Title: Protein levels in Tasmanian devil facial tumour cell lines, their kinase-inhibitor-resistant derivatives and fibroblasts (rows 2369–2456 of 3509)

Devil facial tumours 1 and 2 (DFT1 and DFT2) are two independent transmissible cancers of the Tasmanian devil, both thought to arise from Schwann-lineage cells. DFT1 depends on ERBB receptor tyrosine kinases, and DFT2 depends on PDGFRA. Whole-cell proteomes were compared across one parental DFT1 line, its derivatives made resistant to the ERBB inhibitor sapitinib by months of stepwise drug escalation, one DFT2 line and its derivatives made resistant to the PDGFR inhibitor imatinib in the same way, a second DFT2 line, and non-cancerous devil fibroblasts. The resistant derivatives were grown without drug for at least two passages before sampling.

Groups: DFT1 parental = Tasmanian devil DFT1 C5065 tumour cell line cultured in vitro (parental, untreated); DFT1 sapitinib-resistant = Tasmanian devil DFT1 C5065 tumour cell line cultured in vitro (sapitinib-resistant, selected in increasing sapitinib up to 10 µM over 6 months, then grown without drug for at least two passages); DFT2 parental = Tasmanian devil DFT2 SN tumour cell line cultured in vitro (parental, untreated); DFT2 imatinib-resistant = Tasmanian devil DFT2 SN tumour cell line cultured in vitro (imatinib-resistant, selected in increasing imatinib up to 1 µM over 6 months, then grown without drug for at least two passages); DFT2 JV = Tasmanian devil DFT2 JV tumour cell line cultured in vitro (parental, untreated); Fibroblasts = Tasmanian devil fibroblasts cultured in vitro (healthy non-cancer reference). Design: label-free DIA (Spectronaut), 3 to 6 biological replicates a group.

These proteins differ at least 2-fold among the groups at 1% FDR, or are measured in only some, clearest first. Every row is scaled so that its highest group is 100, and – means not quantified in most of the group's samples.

{"symbol": "FUBP1", "accession": "G3VSL4", "name": "K Homology domain-containing protein", "DFT1 parental": 100, "DFT1 sapitinib-resistant": 91, "DFT2 parental": 79, "DFT2 imatinib-resistant": 74, "DFT2 JV": 76, "Fibroblasts": 45}
{"symbol": "HMGCS1", "accession": "A0A7N4PZ86", "name": "Hydroxymethylglutaryl-CoA synthase", "DFT1 parental": 34, "DFT1 sapitinib-resistant": 45, "DFT2 parental": 96, "DFT2 imatinib-resistant": 75, "DFT2 JV": 100, "Fibroblasts": 97}
{"symbol": "HYI", "accession": "G3WTE2", "name": "Putative hydroxypyruvate isomerase", "DFT1 parental": 79, "DFT1 sapitinib-resistant": 80, "DFT2 parental": 79, "DFT2 imatinib-resistant": 51, "DFT2 JV": 100, "Fibroblasts": 35}
{"symbol": "ELMOD2", "accession": "G3X1A5", "name": "ELMO domain containing 2", "DFT1 parental": 49, "DFT1 sapitinib-resistant": 44, "DFT2 parental": 41, "DFT2 imatinib-resistant": 34, "DFT2 JV": 56, "Fibroblasts": 100}
{"symbol": "YIPF6", "accession": "A0A7N4UZS6", "name": "Protein YIPF", "DFT1 parental": 73, "DFT1 sapitinib-resistant": 100, "DFT2 parental": 22, "DFT2 imatinib-resistant": 23, "DFT2 JV": 39, "Fibroblasts": 49}
{"symbol": "APOE", "accession": "G3VE56", "name": "Apolipoprotein E", "DFT1 parental": 62, "DFT1 sapitinib-resistant": 100, "DFT2 parental": 19, "DFT2 imatinib-resistant": 32, "DFT2 JV": 16, "Fibroblasts": 34}
{"symbol": "BOP1", "accession": "G3VCT7", "name": "Ribosome biogenesis protein BOP1", "DFT1 parental": 59, "DFT1 sapitinib-resistant": 41, "DFT2 parental": 71, "DFT2 imatinib-resistant": 100, "DFT2 JV": 60, "Fibroblasts": 49}
{"symbol": "LOC100920969", "accession": "G3W3S2", "name": "Carbonyl reductase (NADPH)", "DFT1 parental": 47, "DFT1 sapitinib-resistant": 63, "DFT2 parental": 43, "DFT2 imatinib-resistant": 56, "DFT2 JV": 49, "Fibroblasts": 100}
{"symbol": "YOD1", "accession": "A0A7N4PBJ0", "name": "Ubiquitin thioesterase OTU", "DFT1 parental": 38, "DFT1 sapitinib-resistant": 38, "DFT2 parental": 50, "DFT2 imatinib-resistant": 100, "DFT2 JV": 74, "Fibroblasts": 80}
{"symbol": "ATP5F1A", "accession": "G3WXU6", "name": "ATP synthase subunit alpha", "DFT1 parental": 100, "DFT1 sapitinib-resistant": 96, "DFT2 parental": 52, "DFT2 imatinib-resistant": 63, "DFT2 JV": 49, "Fibroblasts": 43}
{"symbol": "PLEKHG4", "accession": "G3WFC3", "name": "Pleckstrin homology and RhoGEF domain containing G4", "DFT1 parental": 48, "DFT1 sapitinib-resistant": 40, "DFT2 parental": 100, "DFT2 imatinib-resistant": 84, "DFT2 JV": 90, "Fibroblasts": 43}
{"symbol": "EPS8", "accession": "A0A7N4V6D8", "name": "Epidermal growth factor receptor pathway substrate 8", "DFT1 parental": 37, "DFT1 sapitinib-resistant": 87, "DFT2 parental": 100, "DFT2 imatinib-resistant": 100, "DFT2 JV": 70, "Fibroblasts": 31}
{"symbol": "CUTA", "accession": "G3VH61", "name": "CutA divalent cation tolerance homolog", "DFT1 parental": 92, "DFT1 sapitinib-resistant": 100, "DFT2 parental": 46, "DFT2 imatinib-resistant": 57, "DFT2 JV": 52, "Fibroblasts": 67}
{"symbol": "EPHB2", "accession": "G3WGY2", "name": "receptor protein-tyrosine kinase", "DFT1 parental": 44, "DFT1 sapitinib-resistant": 38, "DFT2 parental": 70, "DFT2 imatinib-resistant": 78, "DFT2 JV": 58, "Fibroblasts": 100}
{"symbol": "MXRA8", "accession": "G3VXG2", "name": "Matrix remodeling-associated protein 8", "DFT1 parental": "–", "DFT1 sapitinib-resistant": "–", "DFT2 parental": 100, "DFT2 imatinib-resistant": 15, "DFT2 JV": 63, "Fibroblasts": 21}
{"symbol": "COG3", "accession": "G3VRJ2", "name": "Conserved oligomeric Golgi complex subunit 3", "DFT1 parental": 46, "DFT1 sapitinib-resistant": 51, "DFT2 parental": 69, "DFT2 imatinib-resistant": 80, "DFT2 JV": 71, "Fibroblasts": 100}
{"symbol": "PRMT6", "accession": "A0A7N4V3U4", "name": "Protein arginine methyltransferase 6", "DFT1 parental": 100, "DFT1 sapitinib-resistant": 89, "DFT2 parental": 53, "DFT2 imatinib-resistant": 53, "DFT2 JV": 62, "Fibroblasts": 35}
{"symbol": "PBRM1", "accession": "A0A7N4V424", "name": "Polybromo 1", "DFT1 parental": 100, "DFT1 sapitinib-resistant": 87, "DFT2 parental": 75, "DFT2 imatinib-resistant": 44, "DFT2 JV": 68, "Fibroblasts": 50}
{"symbol": "RPF1", "accession": "G3WZ50", "name": "Ribosome production factor 1 homolog", "DFT1 parental": 100, "DFT1 sapitinib-resistant": 77, "DFT2 parental": 53, "DFT2 imatinib-resistant": 71, "DFT2 JV": 49, "Fibroblasts": 38}
{"symbol": "SEC31A", "accession": "A0A7N4NRT4", "name": "SEC31 homolog A, COPII coat complex component", "DFT1 parental": 46, "DFT1 sapitinib-resistant": 48, "DFT2 parental": 62, "DFT2 imatinib-resistant": 50, "DFT2 JV": 66, "Fibroblasts": 100}
{"symbol": "CETN3", "accession": "A0A7N4PBZ7", "name": "Centrin 3", "DFT1 parental": 60, "DFT1 sapitinib-resistant": 50, "DFT2 parental": 65, "DFT2 imatinib-resistant": 100, "DFT2 JV": 90, "Fibroblasts": 38}
{"symbol": "ZFYVE27", "accession": "G3X0G3", "name": "Protrudin", "DFT1 parental": 88, "DFT1 sapitinib-resistant": 100, "DFT2 parental": 44, "DFT2 imatinib-resistant": 53, "DFT2 JV": 54, "Fibroblasts": 59}
{"symbol": "TPST1", "accession": "A0A7N4V2D9", "name": "Protein-tyrosine sulfotransferase", "DFT1 parental": 93, "DFT1 sapitinib-resistant": 100, "DFT2 parental": 49, "DFT2 imatinib-resistant": 29, "DFT2 JV": 47, "Fibroblasts": 66}
{"symbol": "SGF29", "accession": "A0A7N4NHF5", "name": "SAGA complex associated factor 29", "DFT1 parental": 94, "DFT1 sapitinib-resistant": 99, "DFT2 parental": 65, "DFT2 imatinib-resistant": 100, "DFT2 JV": 77, "Fibroblasts": 39}
{"symbol": "TRIM32", "accession": "A0A7N4PNV9", "name": "RING-type E3 ubiquitin transferase", "DFT1 parental": 100, "DFT1 sapitinib-resistant": 86, "DFT2 parental": 52, "DFT2 imatinib-resistant": 47, "DFT2 JV": 44, "Fibroblasts": 52}
{"symbol": "TCF3", "accession": "G3WL32", "name": "Transcription factor 3", "DFT1 parental": 36, "DFT1 sapitinib-resistant": 37, "DFT2 parental": 67, "DFT2 imatinib-resistant": 100, "DFT2 JV": 79, "Fibroblasts": 83}
{"symbol": "CKMT1A", "accession": "G3WMF9", "name": "creatine kinase", "DFT1 parental": 56, "DFT1 sapitinib-resistant": 82, "DFT2 parental": 100, "DFT2 imatinib-resistant": 46, "DFT2 JV": 58, "Fibroblasts": 19}
{"symbol": "CNPY4", "accession": "A0A7N4NPB5", "name": "Canopy FGF signaling regulator 4", "DFT1 parental": 36, "DFT1 sapitinib-resistant": 32, "DFT2 parental": 50, "DFT2 imatinib-resistant": 57, "DFT2 JV": 51, "Fibroblasts": 100}
{"symbol": "KATNA1", "accession": "G3WY86", "name": "Katanin p60 ATPase-containing subunit A1", "DFT1 parental": 79, "DFT1 sapitinib-resistant": 81, "DFT2 parental": 88, "DFT2 imatinib-resistant": 100, "DFT2 JV": 94, "Fibroblasts": 45}
{"symbol": "TMEM126B", "accession": "A0A7N4PBU8", "name": "Transmembrane protein 126B", "DFT1 parental": 76, "DFT1 sapitinib-resistant": 100, "DFT2 parental": 45, "DFT2 imatinib-resistant": 48, "DFT2 JV": 58, "Fibroblasts": 41}
{"symbol": "FRYL", "accession": "A0A7N4PLY9", "name": "FRY like transcription coactivator", "DFT1 parental": 98, "DFT1 sapitinib-resistant": 100, "DFT2 parental": 66, "DFT2 imatinib-resistant": 59, "DFT2 JV": 75, "Fibroblasts": 49}
{"symbol": "SRSF9", "accession": "A0A7N4P817", "name": "Serine and arginine rich splicing factor 9", "DFT1 parental": 51, "DFT1 sapitinib-resistant": 47, "DFT2 parental": 84, "DFT2 imatinib-resistant": 99, "DFT2 JV": 100, "Fibroblasts": 58}
{"symbol": "EPS15L1", "accession": "A0A7N4Q1Y7", "name": "Epidermal growth factor receptor pathway substrate 15 like 1", "DFT1 parental": 49, "DFT1 sapitinib-resistant": 57, "DFT2 parental": 68, "DFT2 imatinib-resistant": 69, "DFT2 JV": 74, "Fibroblasts": 100}
{"symbol": "GALNS", "accession": "A0A7N4PMF0", "name": "N-acetylgalactosamine-6-sulfatase", "DFT1 parental": 79, "DFT1 sapitinib-resistant": 100, "DFT2 parental": 66, "DFT2 imatinib-resistant": 43, "DFT2 JV": 80, "Fibroblasts": 46}
{"symbol": "LMAN2", "accession": "G3WQN9", "name": "L-type lectin-like domain-containing protein", "DFT1 parental": 51, "DFT1 sapitinib-resistant": 50, "DFT2 parental": 48, "DFT2 imatinib-resistant": 54, "DFT2 JV": 49, "Fibroblasts": 100}
{"symbol": "MICU3", "accession": "G3WH67", "name": "Mitochondrial calcium uptake family member 3", "DFT1 parental": 82, "DFT1 sapitinib-resistant": 100, "DFT2 parental": 22, "DFT2 imatinib-resistant": 33, "DFT2 JV": 39, "Fibroblasts": 63}
{"symbol": "CAP2", "accession": "G3WUQ2", "name": "Adenylyl cyclase-associated protein", "DFT1 parental": 36, "DFT1 sapitinib-resistant": 100, "DFT2 parental": 18, "DFT2 imatinib-resistant": 30, "DFT2 JV": 25, "Fibroblasts": 42}
{"symbol": "PPIG", "accession": "G3X065", "name": "Peptidylprolyl isomerase G", "DFT1 parental": 100, "DFT1 sapitinib-resistant": 77, "DFT2 parental": 58, "DFT2 imatinib-resistant": 47, "DFT2 JV": 56, "Fibroblasts": 96}
{"symbol": "SLC7A1", "accession": "G3VUD6", "name": "Solute carrier family 7 member 1", "DFT1 parental": 37, "DFT1 sapitinib-resistant": 39, "DFT2 parental": 69, "DFT2 imatinib-resistant": 95, "DFT2 JV": 84, "Fibroblasts": 100}
{"symbol": "MTRF1L", "accession": "A0A7N4UX32", "name": "Mitochondrial translation release factor 1 like", "DFT1 parental": 82, "DFT1 sapitinib-resistant": 100, "DFT2 parental": 38, "DFT2 imatinib-resistant": 51, "DFT2 JV": 48, "Fibroblasts": 59}
{"symbol": "ARHGAP23", "accession": "A0A7N4NXF5", "name": "Rho GTPase activating protein 23", "DFT1 parental": 47, "DFT1 sapitinib-resistant": 49, "DFT2 parental": 100, "DFT2 imatinib-resistant": 95, "DFT2 JV": 90, "Fibroblasts": 56}
{"symbol": "UCHL3", "accession": "G3VAI0", "name": "Ubiquitin carboxyl-terminal hydrolase", "DFT1 parental": 47, "DFT1 sapitinib-resistant": 55, "DFT2 parental": 100, "DFT2 imatinib-resistant": 89, "DFT2 JV": 75, "Fibroblasts": 82}
{"symbol": "FBXO9", "accession": "A0A7N4PNT2", "name": "F-box only protein", "DFT1 parental": "–", "DFT1 sapitinib-resistant": 32, "DFT2 parental": 88, "DFT2 imatinib-resistant": 93, "DFT2 JV": 100, "Fibroblasts": 80}
{"symbol": "XXYLT1", "accession": "A0A7N4NQ70", "name": "Xyloside xylosyltransferase 1", "DFT1 parental": 31, "DFT1 sapitinib-resistant": 29, "DFT2 parental": 43, "DFT2 imatinib-resistant": 61, "DFT2 JV": 79, "Fibroblasts": 100}
{"symbol": "HSD17B7", "accession": "A0A7N4PT97", "name": "Hydroxysteroid 17-beta dehydrogenase 7", "DFT1 parental": 100, "DFT1 sapitinib-resistant": 99, "DFT2 parental": 50, "DFT2 imatinib-resistant": 59, "DFT2 JV": 54, "Fibroblasts": 90}
{"symbol": "RARS2", "accession": "G3WA78", "name": "arginine--tRNA ligase", "DFT1 parental": 81, "DFT1 sapitinib-resistant": 100, "DFT2 parental": 55, "DFT2 imatinib-resistant": 56, "DFT2 JV": 68, "Fibroblasts": 36}
{"symbol": "TELO2", "accession": "G3WA99", "name": "Telomere length regulation protein TEL2 homolog", "DFT1 parental": 44, "DFT1 sapitinib-resistant": 46, "DFT2 parental": 100, "DFT2 imatinib-resistant": 97, "DFT2 JV": 89, "Fibroblasts": 63}
{"symbol": "SPAG1", "accession": "G3VWD2", "name": "Sperm associated antigen 1", "DFT1 parental": 50, "DFT1 sapitinib-resistant": 55, "DFT2 parental": 44, "DFT2 imatinib-resistant": 30, "DFT2 JV": 34, "Fibroblasts": 100}
{"symbol": "GINS4", "accession": "A0A7N4NYA4", "name": "DNA replication complex GINS protein SLD5", "DFT1 parental": 41, "DFT1 sapitinib-resistant": 67, "DFT2 parental": 100, "DFT2 imatinib-resistant": 86, "DFT2 JV": 62, "Fibroblasts": 39}
{"symbol": "NEK6", "accession": "G3WT89", "name": "NIMA related kinase 6", "DFT1 parental": 40, "DFT1 sapitinib-resistant": 44, "DFT2 parental": 62, "DFT2 imatinib-resistant": 51, "DFT2 JV": 50, "Fibroblasts": 100}
{"symbol": "PRKD3", "accession": "G3W6V1", "name": "Serine/threonine-protein kinase", "DFT1 parental": 56, "DFT1 sapitinib-resistant": 47, "DFT2 parental": 100, "DFT2 imatinib-resistant": 96, "DFT2 JV": 80, "Fibroblasts": 70}
{"symbol": "MRPS23", "accession": "G3VWQ9", "name": "Mitochondrial ribosomal protein S23", "DFT1 parental": 100, "DFT1 sapitinib-resistant": 90, "DFT2 parental": 51, "DFT2 imatinib-resistant": 32, "DFT2 JV": 54, "Fibroblasts": 39}
{"symbol": "MAN2A1", "accession": "G3W200", "name": "Alpha-mannosidase", "DFT1 parental": 44, "DFT1 sapitinib-resistant": 48, "DFT2 parental": 91, "DFT2 imatinib-resistant": 97, "DFT2 JV": 88, "Fibroblasts": 100}
{"symbol": "LOC100924766", "accession": "A0A7N4NQ74", "name": "Cytochrome P450 family 4 subfamily A member 11", "DFT1 parental": "–", "DFT1 sapitinib-resistant": "–", "DFT2 parental": 34, "DFT2 imatinib-resistant": 100, "DFT2 JV": "–", "Fibroblasts": "–"}
{"symbol": "EPDR1", "accession": "A0A7N4P6K6", "name": "Mammalian ependymin-related protein 1", "DFT1 parental": 79, "DFT1 sapitinib-resistant": 100, "DFT2 parental": 47, "DFT2 imatinib-resistant": 35, "DFT2 JV": 74, "Fibroblasts": "–"}
{"symbol": "CSPG4", "accession": "A0A7N4PW13", "name": "Chondroitin sulfate proteoglycan 4", "DFT1 parental": 50, "DFT1 sapitinib-resistant": 59, "DFT2 parental": 87, "DFT2 imatinib-resistant": 22, "DFT2 JV": 100, "Fibroblasts": 39}
{"symbol": "FANCI", "accession": "A0A7N4UWZ5", "name": "FA complementation group I", "DFT1 parental": 29, "DFT1 sapitinib-resistant": 43, "DFT2 parental": 85, "DFT2 imatinib-resistant": 100, "DFT2 JV": 95, "Fibroblasts": 31}
{"symbol": "FNDC3A", "accession": "A0A7N4NYY1", "name": "Fibronectin type III domain containing 3A", "DFT1 parental": 45, "DFT1 sapitinib-resistant": 51, "DFT2 parental": 54, "DFT2 imatinib-resistant": 100, "DFT2 JV": 47, "Fibroblasts": 41}
{"symbol": "GAN", "accession": "G3W2J2", "name": "Gigaxonin", "DFT1 parental": 70, "DFT1 sapitinib-resistant": 79, "DFT2 parental": 43, "DFT2 imatinib-resistant": 42, "DFT2 JV": 48, "Fibroblasts": 100}
{"symbol": "GGA1", "accession": "A0A7N4P3Y8", "name": "Golgi associated, gamma adaptin ear containing, ARF binding protein 1", "DFT1 parental": 99, "DFT1 sapitinib-resistant": 100, "DFT2 parental": 70, "DFT2 imatinib-resistant": 89, "DFT2 JV": 62, "Fibroblasts": 50}
{"symbol": "SLFN11", "accession": "A0A7N4NM05", "name": "Schlafen AlbA-2 domain-containing protein", "DFT1 parental": 44, "DFT1 sapitinib-resistant": 39, "DFT2 parental": 83, "DFT2 imatinib-resistant": 100, "DFT2 JV": 78, "Fibroblasts": 24}
{"symbol": "SLC35F6", "accession": "A0A7N4P937", "name": "Solute carrier family 35 member F6", "DFT1 parental": 94, "DFT1 sapitinib-resistant": 100, "DFT2 parental": 52, "DFT2 imatinib-resistant": 39, "DFT2 JV": 54, "Fibroblasts": 77}
{"symbol": "G3VKC2", "accession": "G3VKC2", "name": "TLE family member 2, transcriptional corepressor", "DFT1 parental": 100, "DFT1 sapitinib-resistant": 96, "DFT2 parental": 38, "DFT2 imatinib-resistant": 17, "DFT2 JV": 20, "Fibroblasts": "–"}
{"symbol": "TMEM69", "accession": "G3VYD6", "name": "Transmembrane protein 69", "DFT1 parental": 86, "DFT1 sapitinib-resistant": 100, "DFT2 parental": 55, "DFT2 imatinib-resistant": 74, "DFT2 JV": 83, "Fibroblasts": 23}
{"symbol": "AGPAT2", "accession": "G3VG66", "name": "1-acyl-sn-glycerol-3-phosphate acyltransferase", "DFT1 parental": 50, "DFT1 sapitinib-resistant": 17, "DFT2 parental": "–", "DFT2 imatinib-resistant": "–", "DFT2 JV": "–", "Fibroblasts": 100}
{"symbol": "ACOT8", "accession": "A0A7N4PA84", "name": "Acyl-CoA thioesterase 8", "DFT1 parental": 100, "DFT1 sapitinib-resistant": 84, "DFT2 parental": 42, "DFT2 imatinib-resistant": 43, "DFT2 JV": 56, "Fibroblasts": 49}
{"symbol": "LOC100931486", "accession": "A0A7N4PT24", "name": "Grh/CP2 DB domain-containing protein", "DFT1 parental": 74, "DFT1 sapitinib-resistant": 100, "DFT2 parental": 53, "DFT2 imatinib-resistant": 43, "DFT2 JV": 65, "Fibroblasts": 87}
{"symbol": "TTC39C", "accession": "G3VWP4", "name": "Tetratricopeptide repeat domain 39C", "DFT1 parental": 63, "DFT1 sapitinib-resistant": 70, "DFT2 parental": 100, "DFT2 imatinib-resistant": 77, "DFT2 JV": 96, "Fibroblasts": 32}
{"symbol": "TXLNG", "accession": "G3VIW2", "name": "Taxilin gamma", "DFT1 parental": 28, "DFT1 sapitinib-resistant": 34, "DFT2 parental": 38, "DFT2 imatinib-resistant": 44, "DFT2 JV": 23, "Fibroblasts": 100}
{"symbol": "CHP1", "accession": "G3WW99", "name": "Calcineurin like EF-hand protein 1", "DFT1 parental": 38, "DFT1 sapitinib-resistant": 44, "DFT2 parental": 100, "DFT2 imatinib-resistant": 66, "DFT2 JV": 74, "Fibroblasts": 63}
{"symbol": "ECI2", "accession": "A0A7N4PYD5", "name": "Enoyl-CoA delta isomerase 2", "DFT1 parental": 89, "DFT1 sapitinib-resistant": 74, "DFT2 parental": 100, "DFT2 imatinib-resistant": 84, "DFT2 JV": 100, "Fibroblasts": 50}
{"symbol": "ABCB8", "accession": "A0A7N4NIH6", "name": "ATP binding cassette subfamily B member 8", "DFT1 parental": 100, "DFT1 sapitinib-resistant": 94, "DFT2 parental": 61, "DFT2 imatinib-resistant": 67, "DFT2 JV": 66, "Fibroblasts": 49}
{"symbol": "PRNP", "accession": "A0A7N4P1N4", "name": "Major prion protein", "DFT1 parental": 25, "DFT1 sapitinib-resistant": 41, "DFT2 parental": 85, "DFT2 imatinib-resistant": 36, "DFT2 JV": 100, "Fibroblasts": 60}
{"symbol": "C2", "accession": "A0A7N4P1C1", "name": "Complement C2", "DFT1 parental": 28, "DFT1 sapitinib-resistant": 34, "DFT2 parental": 37, "DFT2 imatinib-resistant": 39, "DFT2 JV": 32, "Fibroblasts": 100}
{"symbol": "KLHL41", "accession": "A0A7N4NQW0", "name": "Kelch like family member 41", "DFT1 parental": 34, "DFT1 sapitinib-resistant": 47, "DFT2 parental": 24, "DFT2 imatinib-resistant": 19, "DFT2 JV": 43, "Fibroblasts": 100}
{"symbol": "SHMT1", "accession": "A0A7N4NMR3", "name": "Serine hydroxymethyltransferase", "DFT1 parental": 56, "DFT1 sapitinib-resistant": 54, "DFT2 parental": 45, "DFT2 imatinib-resistant": 45, "DFT2 JV": 52, "Fibroblasts": 100}
{"symbol": "KLHDC2", "accession": "A0A7N4NJY2", "name": "Kelch domain containing 2", "DFT1 parental": 80, "DFT1 sapitinib-resistant": 100, "DFT2 parental": 48, "DFT2 imatinib-resistant": 32, "DFT2 JV": 47, "Fibroblasts": 39}
{"symbol": "MCCC2", "accession": "G3VQD1", "name": "methylcrotonoyl-CoA carboxylase", "DFT1 parental": 100, "DFT1 sapitinib-resistant": 86, "DFT2 parental": 44, "DFT2 imatinib-resistant": 52, "DFT2 JV": 47, "Fibroblasts": 53}
{"symbol": "DIS3L", "accession": "G3WBL7", "name": "DIS3 like exosome 3'-5' exoribonuclease", "DFT1 parental": "–", "DFT1 sapitinib-resistant": 24, "DFT2 parental": 74, "DFT2 imatinib-resistant": 100, "DFT2 JV": 83, "Fibroblasts": 69}
{"symbol": "CENPH", "accession": "A0A7N4UZG0", "name": "Centromere protein H C-terminal domain-containing protein", "DFT1 parental": 100, "DFT1 sapitinib-resistant": 80, "DFT2 parental": 82, "DFT2 imatinib-resistant": 88, "DFT2 JV": 76, "Fibroblasts": 29}
{"symbol": "PBDC1", "accession": "G3X073", "name": "Polysaccharide biosynthesis domain-containing protein", "DFT1 parental": 33, "DFT1 sapitinib-resistant": 57, "DFT2 parental": 91, "DFT2 imatinib-resistant": 100, "DFT2 JV": 63, "Fibroblasts": 78}
{"symbol": "TMEM184C", "accession": "G3VRW1", "name": "Transmembrane protein 184C", "DFT1 parental": 49, "DFT1 sapitinib-resistant": 50, "DFT2 parental": 47, "DFT2 imatinib-resistant": 37, "DFT2 JV": 59, "Fibroblasts": 100}
{"symbol": "AGO2", "accession": "G3W6U2", "name": "Protein argonaute-2", "DFT1 parental": 55, "DFT1 sapitinib-resistant": 50, "DFT2 parental": 62, "DFT2 imatinib-resistant": 64, "DFT2 JV": 61, "Fibroblasts": 100}
{"symbol": "LARGE1", "accession": "G3WZB2", "name": "LARGE xylosyl- and glucuronyltransferase 1", "DFT1 parental": 82, "DFT1 sapitinib-resistant": 85, "DFT2 parental": 72, "DFT2 imatinib-resistant": 100, "DFT2 JV": 63, "Fibroblasts": 40}
{"symbol": "MBOAT2", "accession": "A0A7N4PHF1", "name": "Membrane bound O-acyltransferase domain containing 2", "DFT1 parental": 70, "DFT1 sapitinib-resistant": 83, "DFT2 parental": 42, "DFT2 imatinib-resistant": 100, "DFT2 JV": 45, "Fibroblasts": 51}
{"symbol": "SEC23A", "accession": "G3VJ42", "name": "Protein transport protein SEC23", "DFT1 parental": 44, "DFT1 sapitinib-resistant": 40, "DFT2 parental": 52, "DFT2 imatinib-resistant": 45, "DFT2 JV": 53, "Fibroblasts": 100}
{"symbol": "ARID1A", "accession": "G3WJS9", "name": "AT-rich interaction domain 1A", "DFT1 parental": 71, "DFT1 sapitinib-resistant": 65, "DFT2 parental": 92, "DFT2 imatinib-resistant": 100, "DFT2 JV": 81, "Fibroblasts": 45}
{"symbol": "EPHX4", "accession": "A0A7N4PEQ3", "name": "Epoxide hydrolase 4", "DFT1 parental": 62, "DFT1 sapitinib-resistant": 45, "DFT2 parental": 74, "DFT2 imatinib-resistant": 100, "DFT2 JV": 70, "Fibroblasts": 64}